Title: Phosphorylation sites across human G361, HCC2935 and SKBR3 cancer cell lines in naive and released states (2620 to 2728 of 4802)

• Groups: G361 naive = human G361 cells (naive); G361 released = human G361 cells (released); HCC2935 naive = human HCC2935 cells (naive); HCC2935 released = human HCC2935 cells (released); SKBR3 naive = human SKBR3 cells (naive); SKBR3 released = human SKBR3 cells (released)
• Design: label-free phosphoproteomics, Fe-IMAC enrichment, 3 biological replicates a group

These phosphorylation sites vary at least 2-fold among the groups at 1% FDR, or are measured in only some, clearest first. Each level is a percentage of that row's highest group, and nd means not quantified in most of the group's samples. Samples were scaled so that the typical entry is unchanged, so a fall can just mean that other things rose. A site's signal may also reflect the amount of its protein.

RPS9 S153 (Small ribosomal subunit protein uS4) [P46781]: G361 naive = 57, G361 released = 30, HCC2935 naive = 25, HCC2935 released = 27, SKBR3 naive = 98, SKBR3 released = 100; SPRY4 S125 (Protein sprouty homolog 4) [Q9C004]: G361 naive = 63, G361 released = 53, HCC2935 naive = 29, HCC2935 released = 32, SKBR3 naive = 100, SKBR3 released = nd; MAP7D1 S460 (MAP7 domain-containing protein 1) [Q3KQU3]: G361 naive = 97, G361 released = 100, HCC2935 naive = 94, HCC2935 released = 95, SKBR3 naive = 45, SKBR3 released = 38; DOCK9 S927 (Dedicator of cytokinesis protein 9) [Q9BZ29]: G361 naive = nd, G361 released = nd, HCC2935 naive = nd, HCC2935 released = 100, SKBR3 naive = 15, SKBR3 released = 22; MARCKS S27 (Myristoylated alanine-rich C-kinase substrate) [P29966]: G361 naive = 98, G361 released = 91, HCC2935 naive = 100, HCC2935 released = 80, SKBR3 naive = 41, SKBR3 released = 31; WDHD1 S868 (WD repeat and HMG-box DNA-binding protein 1) [O75717]: G361 naive = 37, G361 released = 28, HCC2935 naive = 100, HCC2935 released = nd, SKBR3 naive = nd, SKBR3 released = nd; TCOF1 T249 (Treacle protein) [Q13428]: G361 naive = 39, G361 released = 38, HCC2935 naive = 54, HCC2935 released = 50, SKBR3 naive = 100, SKBR3 released = 80; CDCA5 S21 (Sororin) [Q96FF9]: G361 naive = 32, G361 released = 34, HCC2935 naive = 100, HCC2935 released = 66, SKBR3 naive = 75, SKBR3 released = 78; TBC1D4 S588 (TBC1 domain family member 4) [O60343]: G361 naive = 92, G361 released = 73, HCC2935 naive = 37, HCC2935 released = 42, SKBR3 naive = 100, SKBR3 released = 45; PPM1H S221 (Protein phosphatase 1H) [Q9ULR3]: G361 naive = nd, G361 released = nd, HCC2935 naive = 24, HCC2935 released = 27, SKBR3 naive = 100, SKBR3 released = nd; ARID3A S119 (AT-rich interactive domain-containing protein 3A) [Q99856]: G361 naive = 96, G361 released = 100, HCC2935 naive = 20, HCC2935 released = nd, SKBR3 naive = 19, SKBR3 released = nd; SH3BP5L S343 (SH3 domain-binding protein 5-like) [Q7L8J4]: G361 naive = 34, G361 released = 34, HCC2935 naive = 75, HCC2935 released = 100, SKBR3 naive = 27, SKBR3 released = 35; ARHGEF18 S921 (Rho guanine nucleotide exchange factor 18) [Q6ZSZ5]: G361 naive = 34, G361 released = 29, HCC2935 naive = nd, HCC2935 released = 100, SKBR3 naive = 35, SKBR3 released = 53; ARPC5L S64 (Actin-related protein 2/3 complex subunit 5-like protein) [Q9BPX5]: G361 naive = 100, G361 released = 72, HCC2935 naive = 37, HCC2935 released = 25, SKBR3 naive = nd, SKBR3 released = nd.
S100A14 S83 (Protein S100-A14) [Q9HCY8]: G361 naive = nd, G361 released = nd, HCC2935 naive = 24, HCC2935 released = 18, SKBR3 naive = 90, SKBR3 released = 100; UFD1 S247 (Ubiquitin recognition factor in ER-associated degradation protein 1) [Q92890]: G361 naive = 44, G361 released = 29, HCC2935 naive = 91, HCC2935 released = 75, SKBR3 naive = 96, SKBR3 released = 100; SCNM1 S183 (Sodium channel modifier 1) [Q9BWG6]: G361 naive = 100, G361 released = 81, HCC2935 naive = 29, HCC2935 released = 37, SKBR3 naive = 90, SKBR3 released = 84; EML3 S176 (Echinoderm microtubule-associated protein-like 3) [Q32P44]: G361 naive = 75, G361 released = 100, HCC2935 naive = 22, HCC2935 released = 22, SKBR3 naive = 35, SKBR3 released = 30; ZC3H18 S534 (Zinc finger CCCH domain-containing protein 18) [Q86VM9]: G361 naive = 69, G361 released = 65, HCC2935 naive = 95, HCC2935 released = 100, SKBR3 naive = 35, SKBR3 released = 49; NFIC S333 (Nuclear factor 1 C-type) [P08651]: G361 naive = 100, G361 released = 80, HCC2935 naive = 55, HCC2935 released = 54, SKBR3 naive = 43, SKBR3 released = 25; NPM1 S70 (Nucleophosmin) [P06748]: G361 naive = 100, G361 released = 45, HCC2935 naive = 25, HCC2935 released = 20, SKBR3 naive = 23, SKBR3 released = 33; CEP131 S798 (Centrosomal protein of 131 kDa) [Q9UPN4]: G361 naive = nd, G361 released = nd, HCC2935 naive = 79, HCC2935 released = 100, SKBR3 naive = 28, SKBR3 released = nd; NUMA1 S1969 (Nuclear mitotic apparatus protein 1) [Q14980]: G361 naive = 26, G361 released = 28, HCC2935 naive = 39, HCC2935 released = nd, SKBR3 naive = 97, SKBR3 released = 100; ABLIM1 S586 (Actin-binding LIM protein 1) [O14639]: G361 naive = nd, G361 released = 26, HCC2935 naive = 82, HCC2935 released = 100, SKBR3 naive = 63, SKBR3 released = 70; PRC1 T481 (Protein regulator of cytokinesis 1) [O43663]: G361 naive = 36, G361 released = 36, HCC2935 naive = 100, HCC2935 released = 85, SKBR3 naive = 56, SKBR3 released = 51; CHD1L S636 (Chromodomain-helicase-DNA-binding protein 1-like) [Q86WJ1]: G361 naive = 89, G361 released = 100, HCC2935 naive = 37, HCC2935 released = nd, SKBR3 naive = 99, SKBR3 released = 90; STIM1 S618 (Stromal interaction molecule 1) [Q13586]: G361 naive = 63, G361 released = 52, HCC2935 naive = 100, HCC2935 released = 88, SKBR3 naive = 33, SKBR3 released = 34; SCML2 S499 (Sex comb on midleg-like protein 2) [Q9UQR0]: G361 naive = 18, G361 released = 20, HCC2935 naive = 24, HCC2935 released = 24, SKBR3 naive = 86, SKBR3 released = 100.
LRRFIP1 S714 (Leucine-rich repeat flightless-interacting protein 1) [Q32MZ4]: G361 naive = nd, G361 released = 33, HCC2935 naive = nd, HCC2935 released = 54, SKBR3 naive = 98, SKBR3 released = 100; ATXN1 S406 (Ataxin-1) [P54253]: G361 naive = nd, G361 released = nd, HCC2935 naive = 100, HCC2935 released = 82, SKBR3 naive = 45, SKBR3 released = 35; SRRM1 T416 (Serine/arginine repetitive matrix protein 1) [Q8IYB3]: G361 naive = 88, G361 released = 100, HCC2935 naive = 36, HCC2935 released = 28, SKBR3 naive = 30, SKBR3 released = 22; WDR43 S431 (WD repeat-containing protein 43) [Q15061]: G361 naive = 39, G361 released = 42, HCC2935 naive = 64, HCC2935 released = 50, SKBR3 naive = 100, SKBR3 released = 94; NDRG1 T366 (Protein NDRG1) [Q92597]: G361 naive = 41, G361 released = 25, HCC2935 naive = nd, HCC2935 released = nd, SKBR3 naive = 65, SKBR3 released = 100; MAP7 T231 (Ensconsin) [Q14244]: G361 naive = nd, G361 released = nd, HCC2935 naive = 28, HCC2935 released = 34, SKBR3 naive = 100, SKBR3 released = 88; AHNAK T4100 (Neuroblast differentiation-associated protein AHNAK) [Q09666]: G361 naive = 39, G361 released = 25, HCC2935 naive = 96, HCC2935 released = 98, SKBR3 naive = 100, SKBR3 released = 86; MYO9B S1354 (Unconventional myosin-IXb) [Q13459]: G361 naive = 67, G361 released = 64, HCC2935 naive = 33, HCC2935 released = 39, SKBR3 naive = 82, SKBR3 released = 100; TBC1D16 S383 (TBC1 domain family member 16) [Q8TBP0]: G361 naive = 100, G361 released = nd, HCC2935 naive = 35, HCC2935 released = 31, SKBR3 naive = nd, SKBR3 released = nd; GLYR1 S158 (Cytokine-like nuclear factor N-PAC) [Q49A26]: G361 naive = nd, G361 released = 19, HCC2935 naive = 35, HCC2935 released = 44, SKBR3 naive = 100, SKBR3 released = 81; RAB27A S211 (Ras-related protein Rab-27A) [P51159]: G361 naive = 98, G361 released = 100, HCC2935 naive = 47, HCC2935 released = 34, SKBR3 naive = nd, SKBR3 released = nd; SPAG9 T595 (C-Jun-amino-terminal kinase-interacting protein 4) [O60271]: G361 naive = 100, G361 released = 77, HCC2935 naive = 29, HCC2935 released = 35, SKBR3 naive = nd, SKBR3 released = nd; TNRC18 S263 (Trinucleotide repeat-containing gene 18 protein) [O15417]: G361 naive = 35, G361 released = 30, HCC2935 naive = 100, HCC2935 released = 76, SKBR3 naive = 36, SKBR3 released = 40; CDC42BPA S1651 (Serine/threonine-protein kinase MRCK alpha) [Q5VT25]: G361 naive = 38, G361 released = 30, HCC2935 naive = 65, HCC2935 released = 47, SKBR3 naive = 89, SKBR3 released = 100.
ESYT1 S1034 (Extended synaptotagmin-1) [Q9BSJ8]: G361 naive = 83, G361 released = 84, HCC2935 naive = 100, HCC2935 released = 73, SKBR3 naive = 46, SKBR3 released = 39; MARVELD2 S116 and/or S120 (MARVEL domain-containing protein 2) [Q8N4S9]: G361 naive = 21, G361 released = nd, HCC2935 naive = 100, HCC2935 released = 95, SKBR3 naive = 30, SKBR3 released = 49; DENND4C S741 (DENN domain-containing protein 4C) [Q5VZ89]: G361 naive = 38, G361 released = 33, HCC2935 naive = 55, HCC2935 released = 89, SKBR3 naive = 100, SKBR3 released = 90; RBM15B S109 (Putative RNA-binding protein 15B) [Q8NDT2]: G361 naive = 87, G361 released = 100, HCC2935 naive = 37, HCC2935 released = 39, SKBR3 naive = 45, SKBR3 released = 41; NUP88 S517 (Nuclear pore complex protein Nup88) [Q99567]: G361 naive = 100, G361 released = 88, HCC2935 naive = 46, HCC2935 released = 35, SKBR3 naive = 41, SKBR3 released = 45; CLSPN S810 (Claspin) [Q9HAW4]: G361 naive = 34, G361 released = 30, HCC2935 naive = 100, HCC2935 released = 79, SKBR3 naive = 64, SKBR3 released = 90; NOM1 S135 (Nucleolar MIF4G domain-containing protein 1) [Q5C9Z4]: G361 naive = 97, G361 released = 100, HCC2935 naive = 27, HCC2935 released = nd, SKBR3 naive = 24, SKBR3 released = 25; PCYT2 S163 (Ethanolamine-phosphate cytidylyltransferase) [Q99447]: G361 naive = 34, G361 released = 28, HCC2935 naive = 100, HCC2935 released = 73, SKBR3 naive = nd, SKBR3 released = 21; RBBP6 S960 (E3 ubiquitin-protein ligase RBBP6) [Q7Z6E9]: G361 naive = 100, G361 released = 94, HCC2935 naive = 30, HCC2935 released = 27, SKBR3 naive = 50, SKBR3 released = nd; UBTF S638 (Nucleolar transcription factor 1) [P17480]: G361 naive = 51, G361 released = 48, HCC2935 naive = 52, HCC2935 released = 30, SKBR3 naive = 76, SKBR3 released = 100; FGD1 S116 (FYVE, RhoGEF and PH domain-containing protein 1) [P98174]: G361 naive = 100, G361 released = 95, HCC2935 naive = 20, HCC2935 released = nd, SKBR3 naive = nd, SKBR3 released = nd; MAP1B T1949 (Microtubule-associated protein 1B) [P46821]: G361 naive = nd, G361 released = 19, HCC2935 naive = 100, HCC2935 released = 55, SKBR3 naive = nd, SKBR3 released = nd; H1-4 T146 (Histone H1.4) [P10412]: G361 naive = 29, G361 released = 33, HCC2935 naive = 100, HCC2935 released = nd, SKBR3 naive = 48, SKBR3 released = 61; MYO9B S1972 (Unconventional myosin-IXb) [Q13459]: G361 naive = 100, G361 released = 94, HCC2935 naive = 27, HCC2935 released = nd, SKBR3 naive = 78, SKBR3 released = 36.
CCDC86 S110 (Coiled-coil domain-containing protein 86) [Q9H6F5]: G361 naive = nd, G361 released = 93, HCC2935 naive = 36, HCC2935 released = 18, SKBR3 naive = 100, SKBR3 released = 71; LYST S2124 (Lysosomal-trafficking regulator) [Q99698]: G361 naive = 100, G361 released = 89, HCC2935 naive = 31, HCC2935 released = nd, SKBR3 naive = nd, SKBR3 released = nd; KIF4A/KIF4B S394 (Chromosome-associated kinesin KIF4A) [O95239]: G361 naive = nd, G361 released = nd, HCC2935 naive = 100, HCC2935 released = 91, SKBR3 naive = 39, SKBR3 released = 54; ZNF318 S709 (Zinc finger protein 318) [Q5VUA4]: G361 naive = 100, G361 released = 88, HCC2935 naive = 73, HCC2935 released = 95, SKBR3 naive = 40, SKBR3 released = 36; TP53BP1 S1317 (TP53-binding protein 1) [Q12888]: G361 naive = nd, G361 released = 100, HCC2935 naive = 77, HCC2935 released = nd, SKBR3 naive = 36, SKBR3 released = 35; FRY S1936 (Protein furry homolog) [Q5TBA9]: G361 naive = 37, G361 released = 34, HCC2935 naive = 100, HCC2935 released = 99, SKBR3 naive = 40, SKBR3 released = 48; HIVEP1 S1180 (Zinc finger protein 40) [P15822]: G361 naive = nd, G361 released = nd, HCC2935 naive = 39, HCC2935 released = 36, SKBR3 naive = 74, SKBR3 released = 100; NAP1L4 T51 (Nucleosome assembly protein 1-like 4) [Q99733]: G361 naive = 32, G361 released = 32, HCC2935 naive = 90, HCC2935 released = 100, SKBR3 naive = 57, SKBR3 released = nd; MIER1 S483 (Mesoderm induction early response protein 1) [Q8N108]: G361 naive = 100, G361 released = 56, HCC2935 naive = 18, HCC2935 released = nd, SKBR3 naive = 42, SKBR3 released = 60; MACF1 S3927 (Microtubule-actin cross-linking factor 1, isoforms 1/2/3/4/5) [Q9UPN3]: G361 naive = 67, G361 released = 63, HCC2935 naive = 98, HCC2935 released = 100, SKBR3 naive = 33, SKBR3 released = 41; ZC3H8 T32 (Zinc finger CCCH domain-containing protein 8) [Q8N5P1]: G361 naive = 100, G361 released = 93, HCC2935 naive = 42, HCC2935 released = nd, SKBR3 naive = 37, SKBR3 released = 35; RPL14 S139 (Large ribosomal subunit protein eL14) [P50914]: G361 naive = 78, G361 released = 85, HCC2935 naive = 34, HCC2935 released = 20, SKBR3 naive = 76, SKBR3 released = 100; NUSAP1 T338 (Nucleolar and spindle-associated protein 1) [Q9BXS6]: G361 naive = 32, G361 released = nd, HCC2935 naive = 72, HCC2935 released = nd, SKBR3 naive = 100, SKBR3 released = 77; IWS1 S54 (Protein IWS1 homolog) [Q96ST2]: G361 naive = 100, G361 released = 80, HCC2935 naive = 34, HCC2935 released = 36, SKBR3 naive = 48, SKBR3 released = 33.
ATG2B S1579 (Autophagy-related protein 2 homolog B) [Q96BY7]: G361 naive = 67, G361 released = 56, HCC2935 naive = 100, HCC2935 released = nd, SKBR3 naive = 30, SKBR3 released = nd; RAD18 T118 (E3 ubiquitin-protein ligase RAD18) [Q9NS91]: G361 naive = nd, G361 released = 37, HCC2935 naive = 32, HCC2935 released = nd, SKBR3 naive = 100, SKBR3 released = 97; ATRX S677 (Transcriptional regulator ATRX) [P46100]: G361 naive = 100, G361 released = 83, HCC2935 naive = 60, HCC2935 released = nd, SKBR3 naive = 27, SKBR3 released = 40; RTN4 S7 (Reticulon-4) [Q9NQC3]: G361 naive = 30, G361 released = nd, HCC2935 naive = 97, HCC2935 released = 100, SKBR3 naive = 99, SKBR3 released = 59; GAPVD1 S902 (GTPase-activating protein and VPS9 domain-containing protein 1) [Q14C86]: G361 naive = 27, G361 released = 43, HCC2935 naive = 34, HCC2935 released = 33, SKBR3 naive = 66, SKBR3 released = 100; LAD1 S38 (Ladinin-1) [O00515]: G361 naive = nd, G361 released = nd, HCC2935 naive = 44, HCC2935 released = 35, SKBR3 naive = 100, SKBR3 released = 91; SRRM2 S2688 (Serine/arginine repetitive matrix protein 2) [Q9UQ35]: G361 naive = 76, G361 released = 100, HCC2935 naive = 27, HCC2935 released = 29, SKBR3 naive = 40, SKBR3 released = nd; RBMX S352 (RNA-binding motif protein, X chromosome) [P38159]: G361 naive = 100, G361 released = 91, HCC2935 naive = 41, HCC2935 released = 55, SKBR3 naive = 55, SKBR3 released = 42; ARHGEF2 S956 and/or S960 (Rho guanine nucleotide exchange factor 2) [Q92974]: G361 naive = 100, G361 released = 73, HCC2935 naive = 26, HCC2935 released = 36, SKBR3 naive = 46, SKBR3 released = 31; RIPOR1 S22 (Rho family-interacting cell polarization regulator 1) [Q6ZS17]: G361 naive = 24, G361 released = 30, HCC2935 naive = nd, HCC2935 released = 100, SKBR3 naive = 49, SKBR3 released = nd; TPX2 T369 (Targeting protein for Xklp2) [Q9ULW0]: G361 naive = 34, G361 released = 38, HCC2935 naive = 87, HCC2935 released = 100, SKBR3 naive = 94, SKBR3 released = 64; DSG2 T922 (Desmoglein-2) [Q14126]: G361 naive = nd, G361 released = nd, HCC2935 naive = 58, HCC2935 released = 100, SKBR3 naive = 35, SKBR3 released = 34; RALGAPA1 S721 (Ral GTPase-activating protein subunit alpha-1) [Q6GYQ0]: G361 naive = nd, G361 released = nd, HCC2935 naive = 28, HCC2935 released = nd, SKBR3 naive = 66, SKBR3 released = 100; FYN/YES1/SRC/… Y420 (Tyrosine-protein kinase Fyn) [P06241]: G361 naive = nd, G361 released = 34, HCC2935 naive = 47, HCC2935 released = 100, SKBR3 naive = nd, SKBR3 released = 20.
DLGAP4 S665 (Disks large-associated protein 4) [Q9Y2H0]: G361 naive = nd, G361 released = 28, HCC2935 naive = 24, HCC2935 released = 25, SKBR3 naive = 100, SKBR3 released = nd; FRYL S1978 (Protein furry homolog-like) [O94915]: G361 naive = 94, G361 released = 100, HCC2935 naive = 79, HCC2935 released = 95, SKBR3 naive = 31, SKBR3 released = 45; RPTOR S863 (Regulatory-associated protein of mTOR) [Q8N122]: G361 naive = 40, G361 released = 39, HCC2935 naive = 22, HCC2935 released = 47, SKBR3 naive = 100, SKBR3 released = 87; ATP2A2 S663 (Sarcoplasmic/endoplasmic reticulum calcium ATPase 2) [P16615]: G361 naive = 78, G361 released = 75, HCC2935 naive = 42, HCC2935 released = 35, SKBR3 naive = 78, SKBR3 released = 100; MISP S471 (Mitotic interactor and substrate of PLK1) [Q8IVT2]: G361 naive = nd, G361 released = nd, HCC2935 naive = 40, HCC2935 released = 36, SKBR3 naive = 87, SKBR3 released = 100; DIS3L2 S31 (DIS3-like exonuclease 2) [Q8IYB7]: G361 naive = nd, G361 released = 26, HCC2935 naive = 100, HCC2935 released = 85, SKBR3 naive = 95, SKBR3 released = 77; FRMD4A S604 (FERM domain-containing protein 4A) [Q9P2Q2]: G361 naive = 100, G361 released = 74, HCC2935 naive = nd, HCC2935 released = nd, SKBR3 naive = 41, SKBR3 released = 36; SNX3 S72 (Sorting nexin-3) [O60493]: G361 naive = 48, G361 released = 33, HCC2935 naive = 49, HCC2935 released = 68, SKBR3 naive = 100, SKBR3 released = 100; AFDN S1512 (Afadin) [P55196]: G361 naive = 26, G361 released = nd, HCC2935 naive = 54, HCC2935 released = 100, SKBR3 naive = nd, SKBR3 released = nd; EXOC4 S32 (Exocyst complex component 4) [Q96A65]: G361 naive = nd, G361 released = nd, HCC2935 naive = 44, HCC2935 released = 31, SKBR3 naive = 65, SKBR3 released = 100; IMPDH2 S416 (Inosine-5'-monophosphate dehydrogenase 2) [P12268]: G361 naive = 25, G361 released = nd, HCC2935 naive = nd, HCC2935 released = 30, SKBR3 naive = 100, SKBR3 released = nd; PDE4D S717 (3',5'-cyclic-AMP phosphodiesterase 4D) [Q08499]: G361 naive = nd, G361 released = nd, HCC2935 naive = 15, HCC2935 released = nd, SKBR3 naive = 100, SKBR3 released = nd; FRYL S2272 (Protein furry homolog-like) [O94915]: G361 naive = 47, G361 released = 37, HCC2935 naive = 100, HCC2935 released = nd, SKBR3 naive = 39, SKBR3 released = 33; CENPF S3023 (Centromere protein F) [P49454]: G361 naive = 26, G361 released = nd, HCC2935 naive = 65, HCC2935 released = nd, SKBR3 naive = 100, SKBR3 released = 86.
CGN S294 (Cingulin) [Q9P2M7]: G361 naive = nd, G361 released = nd, HCC2935 naive = 100, HCC2935 released = 96, SKBR3 naive = 48, SKBR3 released = 46; EIF3A S1188 (Eukaryotic translation initiation factor 3 subunit A) [Q14152]: G361 naive = 100, G361 released = 97, HCC2935 naive = 39, HCC2935 released = 33, SKBR3 naive = 39, SKBR3 released = 52; AAK1 T389 (AP2-associated protein kinase 1) [Q2M2I8]: G361 naive = 29, G361 released = 35, HCC2935 naive = 100, HCC2935 released = 63, SKBR3 naive = 39, SKBR3 released = 29; VRK3 S59 (Serine/threonine-protein kinase VRK3) [Q8IV63]: G361 naive = 30, G361 released = nd, HCC2935 naive = 47, HCC2935 released = 31, SKBR3 naive = 100, SKBR3 released = 87; BAIAP2L1 T252 (BAR/IMD domain-containing adapter protein 2-like 1) [Q9UHR4]: G361 naive = nd, G361 released = nd, HCC2935 naive = 100, HCC2935 released = 77, SKBR3 naive = 32, SKBR3 released = 19; PLEKHN1 S35 (Pleckstrin homology domain-containing family N member 1) [Q494U1]: G361 naive = nd, G361 released = nd, HCC2935 naive = 41, HCC2935 released = nd, SKBR3 naive = 100, SKBR3 released = 92; TRIT1 S455 (tRNA dimethylallyltransferase) [Q9H3H1]: G361 naive = 88, G361 released = 100, HCC2935 naive = 51, HCC2935 released = 52, SKBR3 naive = 44, SKBR3 released = 34; NUSAP1 S311 (Nucleolar and spindle-associated protein 1) [Q9BXS6]: G361 naive = 39, G361 released = 32, HCC2935 naive = 66, HCC2935 released = 64, SKBR3 naive = 100, SKBR3 released = nd; ADNP S953 (Activity-dependent neuroprotector homeobox protein) [Q9H2P0]: G361 naive = 44, G361 released = 58, HCC2935 naive = 27, HCC2935 released = 31, SKBR3 naive = 100, SKBR3 released = 65; NPAT S207 (Protein NPAT) [Q14207]: G361 naive = 100, G361 released = 90, HCC2935 naive = 28, HCC2935 released = nd, SKBR3 naive = 53, SKBR3 released = nd; NDUFV3 S105 (NADH dehydrogenase [ubiquinone] flavoprotein 3, mitochondrial) [P56181]: G361 naive = 100, G361 released = 77, HCC2935 naive = 23, HCC2935 released = 34, SKBR3 naive = 39, SKBR3 released = 47.